**Mouse spleen metabolites after iron dextran loading and graded gamma irradiation (positive-ion LC-MS)**

Mice were given intravenous iron dextran (50 mg iron in total over two weeks), a model of transfusional iron overload, or saline. They were then irradiated with caesium-137 gamma rays at 7 to 11 Gy, split into two fractions three hours apart, and their spleens were collected four days later for metabolite extraction. Doses in this range are myeloablative and kill the radiosensitive lymphocytes and blood-forming cells that fill the spleen, so the tissue's cell make-up changes sharply after irradiation.

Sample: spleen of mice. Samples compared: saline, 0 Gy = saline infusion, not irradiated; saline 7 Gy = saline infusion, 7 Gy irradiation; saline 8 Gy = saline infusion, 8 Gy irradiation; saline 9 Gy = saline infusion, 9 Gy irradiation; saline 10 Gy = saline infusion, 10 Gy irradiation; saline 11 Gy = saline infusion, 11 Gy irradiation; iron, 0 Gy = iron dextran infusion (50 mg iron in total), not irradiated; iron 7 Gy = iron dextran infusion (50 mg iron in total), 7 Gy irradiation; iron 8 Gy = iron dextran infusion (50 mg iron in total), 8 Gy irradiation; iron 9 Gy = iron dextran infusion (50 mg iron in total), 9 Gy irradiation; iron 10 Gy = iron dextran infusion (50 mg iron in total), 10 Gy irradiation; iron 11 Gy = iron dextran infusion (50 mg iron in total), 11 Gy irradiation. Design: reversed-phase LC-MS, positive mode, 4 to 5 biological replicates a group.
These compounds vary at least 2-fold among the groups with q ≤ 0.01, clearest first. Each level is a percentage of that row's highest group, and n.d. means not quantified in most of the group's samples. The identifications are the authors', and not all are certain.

compound,"saline, 0 Gy",saline 7 Gy,saline 8 Gy,saline 9 Gy,saline 10 Gy,saline 11 Gy,"iron, 0 Gy",iron 7 Gy,iron 8 Gy,iron 9 Gy,iron 10 Gy,iron 11 Gy
CMP-N-acetylneuraminic acid,76,100,67,74,74,69,53,7,19,14,6,24
Cystine,5,15,9,16,14,14,11,33,21,43,100,39
ADMA,13,14,13,16,18,22,24,35,23,57,100,77
Glutathione disulfide,83,100,84,85,74,83,57,22,25,18,14,31
Histidine,32,78,61,100,87,94,23,30,26,40,47,40
Dimethylglycine,100,27,19,28,25,22,89,19,16,62,46,33
Putrescine,14,17,16,27,33,34,21,47,64,84,100,57
Pantetheine,16,25,32,33,36,35,32,53,73,49,85,100
Cytosine,100,24,21,25,23,34,84,52,42,53,84,85
Cytidine,62,17,20,23,23,36,74,45,43,52,100,96
Tryptophan,35,78,51,100,99,91,30,41,38,82,77,73
Indole,32,72,45,97,100,81,26,39,34,81,74,66
AMP,89,100,79,91,62,51,86,58,65,37,30,8
Lysine,33,66,54,100,83,92,35,31,26,58,65,61
Dopamine,44,71,52,100,76,65,43,28,26,24,25,33
Phenylalanine,33,70,47,100,94,98,29,36,29,70,81,75
Isoleucine,36,74,50,100,94,87,33,41,35,74,84,73
Adenosine,49,57,47,49,42,25,53,87,100,83,23,16
Ornithine,38,72,39,100,85,67,39,26,21,78,88,53
Kynurenine,24,63,51,82,100,94,29,54,41,78,94,80
N-Acetylglucosamine,33,47,36,78,68,56,45,40,30,92,100,79
gamma-Oxalocrotonic acid,56,17,35,22,34,49,54,29,34,23,63,100
Leucine,49,79,52,100,89,92,42,43,37,72,79,84
Arginine,28,48,37,44,60,85,31,46,32,63,91,100
Indolepyruvic acid,33,58,42,87,76,69,34,50,41,85,100,93
Adenine,64,72,51,66,48,35,71,81,100,69,36,25
Indole-3-acetic acid,30,54,43,60,69,53,42,75,89,79,100,78
Asparagine,34,52,51,54,59,71,34,53,38,61,92,100
Serine,35,70,60,81,74,86,40,59,44,70,93,100
gamma-Glutamylalanine,23,76,43,100,75,80,31,52,39,61,76,42
Argininosuccinic acid,30,68,37,39,60,80,34,58,28,77,95,100
Methionine,48,59,48,69,73,75,49,51,38,77,89,100
Cysteine,19,38,40,42,50,46,29,88,75,69,100,93
Methionine sulfoxide,43,33,31,47,48,43,60,100,72,91,94,84
Creatine,32,59,59,53,59,62,32,75,73,68,100,82
Aspartic acid,100,53,52,39,40,44,86,54,50,47,48,47
Hypoxanthine,56,24,45,26,43,73,65,35,48,32,67,100
CAR 16:0;OH,21,66,56,48,49,60,39,74,100,61,77,73
Allantoic acid,33,63,44,100,90,81,41,36,35,86,96,70
Acetylcholine,100,53,45,52,48,50,51,37,35,25,39,19
Carnitine,100,58,53,45,48,51,80,49,46,49,59,44
CAR 14:0;OH,33,85,69,59,86,73,51,78,91,75,100,89
Glutamic acid,100,53,51,40,45,51,86,65,55,61,66,63
CAR 4:0,100,46,34,45,39,34,80,48,57,42,44,39
Inosine,22,18,49,23,55,68,37,54,61,74,91,100
CAR 16:2,42,100,50,100,42,20,35,41,84,49,34,19
gamma-Glutamylcysteine,25,66,59,66,52,62,45,82,91,59,100,55
Pantetheine 4'-phosphate,17,33,39,35,35,45,20,20,21,17,100,47
Guanine,47,63,40,89,65,77,47,55,72,80,98,100
CAR 5:0,48,52,38,80,68,80,23,45,22,41,100,35
Guanidoacetic acid,47,69,55,100,78,78,34,38,31,45,76,24
N1-Acetylspermidine,40,38,34,73,69,44,35,44,45,100,70,42
Pantothenol,37,51,47,56,59,51,43,53,63,100,67,69
Glutathione,83,88,100,70,78,69,75,66,96,51,42,58
5'-Methylthioadenosine,82,62,49,54,50,43,100,50,50,53,54,49
CAR 10:0,60,76,58,59,50,29,42,53,100,59,46,35
trans-4-Hydroxyproline,100,58,80,90,71,83,81,83,64,58,75,34
Anthranilic acid,92,82,51,100,87,76,97,67,45,62,77,40
Hydroxynonanoylcarnitine,27,60,36,34,33,40,30,64,48,64,64,100
CAR 12:0;OH,39,98,93,66,77,76,50,88,83,72,83,100
gamma-Glutamyl-gamma-aminobutyric acid,40,100,64,63,41,55,40,51,67,60,46,49
CAR 6:0,100,84,53,63,54,54,85,72,81,50,49,55
Cysteinylglycine,77,92,100,61,70,67,61,70,76,51,49,61
CAR 12:0,56,100,71,98,79,39,51,66,84,65,60,54
Methylmalonylcarnitine,53,88,70,91,100,94,46,51,49,55,79,46
UDP,47,71,77,58,56,61,54,75,100,43,65,61
Nicotinic acid,79,100,75,87,69,63,49,66,66,58,59,56
CAR 8:0,82,72,58,59,49,46,73,71,100,62,50,47
Citrulline,84,64,73,78,67,80,72,67,66,63,100,49

In saline-treated mice, free amino acids such as tryptophan, phenylalanine, leucine, isoleucine and lysine roughly double to triple with irradiation, most clearly from 9 Gy upward. Glutathione disulfide and CMP-N-acetylneuraminic acid stay high across the saline groups but fall steeply in iron-loaded irradiated spleens, while cystine and asymmetric dimethylarginine peak in iron-loaded mice at 10 Gy. Because irradiation depletes splenic lymphocytes, many of these shifts may reflect a change in cell composition rather than changes within individual cells.